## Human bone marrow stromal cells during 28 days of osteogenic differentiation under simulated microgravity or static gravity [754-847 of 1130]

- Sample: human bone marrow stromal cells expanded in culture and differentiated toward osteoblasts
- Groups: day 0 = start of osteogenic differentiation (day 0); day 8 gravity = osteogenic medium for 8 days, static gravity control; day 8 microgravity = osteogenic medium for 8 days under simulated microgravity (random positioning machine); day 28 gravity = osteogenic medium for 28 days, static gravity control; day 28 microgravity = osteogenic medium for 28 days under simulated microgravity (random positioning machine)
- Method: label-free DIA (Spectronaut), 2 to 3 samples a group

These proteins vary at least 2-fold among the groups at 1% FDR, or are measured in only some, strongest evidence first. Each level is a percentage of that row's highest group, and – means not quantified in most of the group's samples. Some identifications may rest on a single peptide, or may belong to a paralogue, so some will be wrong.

ACTN1 (Alpha-actinin-1): day 0 = 41, day 8 gravity = 83, day 8 microgravity = 100, day 28 gravity = 89, day 28 microgravity = 94; XPOT (Exportin-T): day 0 = 100, day 8 gravity = 59, day 8 microgravity = 64, day 28 gravity = 50, day 28 microgravity = 37; MMP14 (Matrix metalloproteinase-14): day 0 = 100, day 8 gravity = 49, day 8 microgravity = 59, day 28 gravity = 44, day 28 microgravity = 45; HSP90AA1 (Heat shock protein HSP 90-alpha): day 0 = 100, day 8 gravity = 61, day 8 microgravity = 58, day 28 gravity = 59, day 28 microgravity = 45; SMC2 (Structural maintenance of chromosomes protein 2): day 0 = 100, day 8 gravity = 29, day 8 microgravity = 39, day 28 gravity = 29, day 28 microgravity = 62; SPIRE1 (Protein spire homolog 1): day 0 = 100, day 8 gravity = 34, day 8 microgravity = 39, day 28 gravity = 67, day 28 microgravity = 61; PDIA6 (Protein disulfide-isomerase A6): day 0 = 100, day 8 gravity = 44, day 8 microgravity = 37, day 28 gravity = 44, day 28 microgravity = 35; USP39 (Ubiquitin carboxyl-terminal hydrolase 39): day 0 = 100, day 8 gravity = 35, day 8 microgravity = 42, day 28 gravity = 31, day 28 microgravity = 29; POGLUT3 (Protein O-glucosyltransferase 3): day 0 = 79, day 8 gravity = 48, day 8 microgravity = 37, day 28 gravity = 100, day 28 microgravity = 69.
ENDOD1 (Endonuclease domain-containing 1 protein): day 0 = 53, day 8 gravity = 45, day 8 microgravity = 34, day 28 gravity = 100, day 28 microgravity = 54; GARS1 (Glycine--tRNA ligase): day 0 = 72, day 8 gravity = 79, day 8 microgravity = 100, day 28 gravity = 41, day 28 microgravity = 57; GSTT2/GSTT2B (Glutathione S-transferase theta-2): day 0 = 39, day 8 gravity = 99, day 8 microgravity = 88, day 28 gravity = 100, day 28 microgravity = 91; CRIM1 (Cysteine-rich motor neuron 1 protein): day 0 = 94, day 8 gravity = 100, day 8 microgravity = 67, day 28 gravity = 56, day 28 microgravity = 37; MEST (Mesoderm-specific transcript homolog protein): day 0 = 100, day 8 gravity = 35, day 8 microgravity = 61, day 28 gravity = 29, day 28 microgravity = –; MIA3 (Transport and Golgi organization protein 1 homolog): day 0 = 100, day 8 gravity = 65, day 8 microgravity = 38, day 28 gravity = 66, day 28 microgravity = 55; LTBP1 (Latent-transforming growth factor beta-binding protein 1): day 0 = 39, day 8 gravity = 72, day 8 microgravity = 43, day 28 gravity = 90, day 28 microgravity = 100; SERPINE1 (Plasminogen activator inhibitor 1): day 0 = 39, day 8 gravity = 85, day 8 microgravity = 100, day 28 gravity = 48, day 28 microgravity = 58; CSRP1 (Cysteine and glycine-rich protein 1): day 0 = 34, day 8 gravity = 100, day 8 microgravity = 79, day 28 gravity = 49, day 28 microgravity = 59.
RRM1 (Ribonucleoside-diphosphate reductase large subunit): day 0 = 100, day 8 gravity = 38, day 8 microgravity = 60, day 28 gravity = 43, day 28 microgravity = 39; MYO1C (Unconventional myosin-Ic): day 0 = 45, day 8 gravity = 85, day 8 microgravity = 100, day 28 gravity = 91, day 28 microgravity = 85; TAF15 (TATA-binding protein-associated factor 2N): day 0 = 100, day 8 gravity = 66, day 8 microgravity = 40, day 28 gravity = 63, day 28 microgravity = 50; PCK2 (Phosphoenolpyruvate carboxykinase [GTP], mitochondrial): day 0 = 75, day 8 gravity = 75, day 8 microgravity = 100, day 28 gravity = 39, day 28 microgravity = 43; WDR6 (tRNA (34-2'-O)-methyltransferase regulator WDR6): day 0 = 100, day 8 gravity = 60, day 8 microgravity = 67, day 28 gravity = 41, day 28 microgravity = 39; SRPRA (Signal recognition particle receptor subunit alpha): day 0 = 100, day 8 gravity = 44, day 8 microgravity = 61, day 28 gravity = 45, day 28 microgravity = 40; RAB22A (Ras-related protein Rab-22A): day 0 = 34, day 8 gravity = 42, day 8 microgravity = 27, day 28 gravity = 100, day 28 microgravity = 77; UBA7 (Ubiquitin-like modifier-activating enzyme 7): day 0 = 90, day 8 gravity = 73, day 8 microgravity = 41, day 28 gravity = 100, day 28 microgravity = 73; EXOSC9 (Exosome complex component RRP45): day 0 = 100, day 8 gravity = 32, day 8 microgravity = 47, day 28 gravity = 32, day 28 microgravity = 58.
NOTCH2 (Neurogenic locus notch homolog protein 2): day 0 = 38, day 8 gravity = 74, day 8 microgravity = 80, day 28 gravity = 88, day 28 microgravity = 100; RETSAT (All-trans-retinol 13,14-reductase): day 0 = 35, day 8 gravity = 59, day 8 microgravity = 62, day 28 gravity = 100, day 28 microgravity = 93; LRRC15 (Leucine-rich repeat-containing protein 15): day 0 = 100, day 8 gravity = –, day 8 microgravity = –, day 28 gravity = 37, day 28 microgravity = 42; TMEM245 (Transmembrane protein 245): day 0 = 81, day 8 gravity = 82, day 8 microgravity = 34, day 28 gravity = 100, day 28 microgravity = 59; NOL11 (Nucleolar protein 11): day 0 = 100, day 8 gravity = 35, day 8 microgravity = 43, day 28 gravity = 34, day 28 microgravity = 40; ITGA11 (Integrin alpha-11): day 0 = 96, day 8 gravity = 72, day 8 microgravity = 49, day 28 gravity = 92, day 28 microgravity = 100; TRIM38 (E3 ubiquitin-protein ligase TRIM38): day 0 = 32, day 8 gravity = 72, day 8 microgravity = 100, day 28 gravity = 71, day 28 microgravity = 47; MEDAG (Mesenteric estrogen-dependent adipogenesis protein): day 0 = 42, day 8 gravity = 79, day 8 microgravity = 100, day 28 gravity = 46, day 28 microgravity = 62; CRAT (Carnitine O-acetyltransferase): day 0 = 44, day 8 gravity = 58, day 8 microgravity = 98, day 28 gravity = 54, day 28 microgravity = 100.
TMEM167A (Protein kish-A): day 0 = 62, day 8 gravity = 100, day 8 microgravity = 36, day 28 gravity = 97, day 28 microgravity = 73; CYB5R1 (NADH-cytochrome b5 reductase 1): day 0 = 35, day 8 gravity = 98, day 8 microgravity = 79, day 28 gravity = 100, day 28 microgravity = 72; MPST (3-mercaptopyruvate sulfurtransferase): day 0 = 45, day 8 gravity = 95, day 8 microgravity = 80, day 28 gravity = 100, day 28 microgravity = 95; RND3 (Rho-related GTP-binding protein RhoE): day 0 = 100, day 8 gravity = 90, day 8 microgravity = 83, day 28 gravity = 35, day 28 microgravity = –; FAH (Fumarylacetoacetase): day 0 = 45, day 8 gravity = 97, day 8 microgravity = 95, day 28 gravity = 100, day 28 microgravity = 91; LPP (Lipoma-preferred partner): day 0 = 33, day 8 gravity = 73, day 8 microgravity = 82, day 28 gravity = 94, day 28 microgravity = 100; CSE1L (Exportin-2): day 0 = 100, day 8 gravity = 54, day 8 microgravity = 61, day 28 gravity = 52, day 28 microgravity = 47; RBMS2 (RNA-binding motif, single-stranded-interacting protein 2): day 0 = 47, day 8 gravity = 97, day 8 microgravity = 100, day 28 gravity = 58, day 28 microgravity = 81; NOL9 (Polynucleotide 5'-hydroxyl-kinase NOL9): day 0 = 100, day 8 gravity = 39, day 8 microgravity = 63, day 28 gravity = 41, day 28 microgravity = 31.
ETFDH (Electron transfer flavoprotein-ubiquinone oxidoreductase, mitochondrial): day 0 = 34, day 8 gravity = 100, day 8 microgravity = 84, day 28 gravity = 89, day 28 microgravity = 72; MPPE1 (Metallophosphoesterase 1): day 0 = 54, day 8 gravity = 61, day 8 microgravity = 32, day 28 gravity = 100, day 28 microgravity = 99; LAMA4 (Laminin subunit alpha-4): day 0 = 78, day 8 gravity = 52, day 8 microgravity = 35, day 28 gravity = 96, day 28 microgravity = 100; RAC2 (Ras-related C3 botulinum toxin substrate 2): day 0 = 100, day 8 gravity = 87, day 8 microgravity = 81, day 28 gravity = 33, day 28 microgravity = 36; IGF2 (Insulin-like growth factor 2): day 0 = –, day 8 gravity = 68, day 8 microgravity = 31, day 28 gravity = 100, day 28 microgravity = 94; OLFML3 (Olfactomedin-like protein 3): day 0 = 68, day 8 gravity = 46, day 8 microgravity = 37, day 28 gravity = 100, day 28 microgravity = 100; CCAR2 (Cell cycle and apoptosis regulator protein 2): day 0 = 100, day 8 gravity = 49, day 8 microgravity = 43, day 28 gravity = 60, day 28 microgravity = 60; DGKA (Diacylglycerol kinase alpha): day 0 = 46, day 8 gravity = 75, day 8 microgravity = 83, day 28 gravity = 70, day 28 microgravity = 100; VCAM1 (Vascular cell adhesion protein 1): day 0 = 100, day 8 gravity = 40, day 8 microgravity = 48, day 28 gravity = 44, day 28 microgravity = 31.
TPBG (Trophoblast glycoprotein): day 0 = 100, day 8 gravity = 45, day 8 microgravity = 30, day 28 gravity = 56, day 28 microgravity = 55; ACO2 (Aconitate hydratase, mitochondrial): day 0 = 46, day 8 gravity = 80, day 8 microgravity = 81, day 28 gravity = 100, day 28 microgravity = 88; DICER1 (Endoribonuclease Dicer): day 0 = 52, day 8 gravity = 30, day 8 microgravity = 28, day 28 gravity = 85, day 28 microgravity = 100; HSP90AB1 (Heat shock protein HSP 90-beta): day 0 = 100, day 8 gravity = 66, day 8 microgravity = 68, day 28 gravity = 59, day 28 microgravity = 49; SEC63 (Translocation protein SEC63 homolog): day 0 = 100, day 8 gravity = 33, day 8 microgravity = 50, day 28 gravity = 51, day 28 microgravity = 56; HINT1 (Adenosine 5'-monophosphoramidase HINT1): day 0 = 40, day 8 gravity = 66, day 8 microgravity = 100, day 28 gravity = 79, day 28 microgravity = 75; MAN1B1 (Endoplasmic reticulum mannosyl-oligosaccharide 1,2-alpha-mannosidase): day 0 = 100, day 8 gravity = 54, day 8 microgravity = 50, day 28 gravity = 44, day 28 microgravity = 43; ACP2 (Lysosomal acid phosphatase): day 0 = 46, day 8 gravity = 89, day 8 microgravity = 100, day 28 gravity = 74, day 28 microgravity = 86; FMC1/LUC7L2 (Protein FMC1 homolog): day 0 = 100, day 8 gravity = –, day 8 microgravity = –, day 28 gravity = 30, day 28 microgravity = –.
SMARCC2 (SWI/SNF complex subunit SMARCC2): day 0 = 100, day 8 gravity = 43, day 8 microgravity = 29, day 28 gravity = 44, day 28 microgravity = 49; CNOT1 (CCR4-NOT transcription complex subunit 1): day 0 = 100, day 8 gravity = 58, day 8 microgravity = 35, day 28 gravity = 68, day 28 microgravity = 71; ATM (Serine-protein kinase ATM): day 0 = 100, day 8 gravity = 29, day 8 microgravity = –, day 28 gravity = 85, day 28 microgravity = 54; BYSL (Bystin): day 0 = 100, day 8 gravity = 41, day 8 microgravity = 52, day 28 gravity = 37, day 28 microgravity = 33; ITGA7 (Integrin alpha-7): day 0 = 67, day 8 gravity = 32, day 8 microgravity = 42, day 28 gravity = 100, day 28 microgravity = 83; HAGH (Hydroxyacylglutathione hydrolase, mitochondrial): day 0 = 45, day 8 gravity = 100, day 8 microgravity = 79, day 28 gravity = 90, day 28 microgravity = 89; FHL3 (Four and a half LIM domains protein 3): day 0 = 29, day 8 gravity = 52, day 8 microgravity = 34, day 28 gravity = 84, day 28 microgravity = 100; GSR (Glutathione reductase, mitochondrial): day 0 = 43, day 8 gravity = 75, day 8 microgravity = 61, day 28 gravity = 100, day 28 microgravity = 77; RCC2 (Protein RCC2): day 0 = 100, day 8 gravity = 52, day 8 microgravity = 57, day 28 gravity = 31, day 28 microgravity = 43.
ASS1 (Argininosuccinate synthase): day 0 = 39, day 8 gravity = 76, day 8 microgravity = 100, day 28 gravity = 80, day 28 microgravity = 86; DIS3 (Exosome complex exonuclease RRP44): day 0 = 100, day 8 gravity = 43, day 8 microgravity = 60, day 28 gravity = 39, day 28 microgravity = 64; POSTN (Periostin): day 0 = 42, day 8 gravity = 74, day 8 microgravity = 100, day 28 gravity = 75, day 28 microgravity = 86; WASHC2A (WASH complex subunit 2A): day 0 = 70, day 8 gravity = 41, day 8 microgravity = 32, day 28 gravity = 90, day 28 microgravity = 100; PLA2G15 (Lysosomal phospholipase A and acyltransferase): day 0 = 50, day 8 gravity = 44, day 8 microgravity = 38, day 28 gravity = 100, day 28 microgravity = 77; B4GALT7 (Beta-1,4-galactosyltransferase 7): day 0 = 100, day 8 gravity = 43, day 8 microgravity = 48, day 28 gravity = 45, day 28 microgravity = 42; RBBP7 (Histone-binding protein RBBP7): day 0 = 100, day 8 gravity = 48, day 8 microgravity = 39, day 28 gravity = 32, day 28 microgravity = 30; DHX9 (ATP-dependent RNA helicase A): day 0 = 100, day 8 gravity = 52, day 8 microgravity = 49, day 28 gravity = 53, day 28 microgravity = 46; VKORC1 (Vitamin K epoxide reductase complex subunit 1): day 0 = 45, day 8 gravity = 100, day 8 microgravity = 52, day 28 gravity = 82, day 28 microgravity = 30.
PFN2 (Profilin-2): day 0 = 38, day 8 gravity = 49, day 8 microgravity = 80, day 28 gravity = 62, day 28 microgravity = 100; ITGB5 (Integrin beta-5): day 0 = 38, day 8 gravity = 73, day 8 microgravity = 53, day 28 gravity = 100, day 28 microgravity = 72; ATP6V0D1 (V-type proton ATPase subunit d 1): day 0 = 100, day 8 gravity = 86, day 8 microgravity = 72, day 28 gravity = 56, day 28 microgravity = 45; DPYSL3 (Dihydropyrimidinase-related protein 3): day 0 = 77, day 8 gravity = 86, day 8 microgravity = 100, day 28 gravity = 49, day 28 microgravity = 55; GRSF1 (G-rich sequence factor 1): day 0 = 100, day 8 gravity = 53, day 8 microgravity = 54, day 28 gravity = 33, day 28 microgravity = 62; SLFN5 (Schlafen family member 5): day 0 = 100, day 8 gravity = 52, day 8 microgravity = 59, day 28 gravity = 35, day 28 microgravity = 42; NOP2 (28S rRNA (cytosine(4447)-C(5))-methyltransferase): day 0 = 100, day 8 gravity = 55, day 8 microgravity = 59, day 28 gravity = 46, day 28 microgravity = 39; RTN4 (Reticulon-4): day 0 = 100, day 8 gravity = 63, day 8 microgravity = 42, day 28 gravity = 62, day 28 microgravity = 60; CARMIL1 (F-actin-uncapping protein LRRC16A): day 0 = 41, day 8 gravity = 74, day 8 microgravity = 61, day 28 gravity = 100, day 28 microgravity = 96.
GBF1 (Golgi-specific brefeldin A-resistance guanine nucleotide exchange factor 1): day 0 = 100, day 8 gravity = 55, day 8 microgravity = 37, day 28 gravity = 73, day 28 microgravity = 71; PFKP (ATP-dependent 6-phosphofructokinase, platelet type): day 0 = 67, day 8 gravity = 95, day 8 microgravity = 100, day 28 gravity = 40, day 28 microgravity = 46; RBM26 (RNA-binding protein 26): day 0 = 100, day 8 gravity = 33, day 8 microgravity = 41, day 28 gravity = 42, day 28 microgravity = 34; NBAS (NBAS subunit of NRZ tethering complex): day 0 = 100, day 8 gravity = 52, day 8 microgravity = 31, day 28 gravity = 66, day 28 microgravity = 49.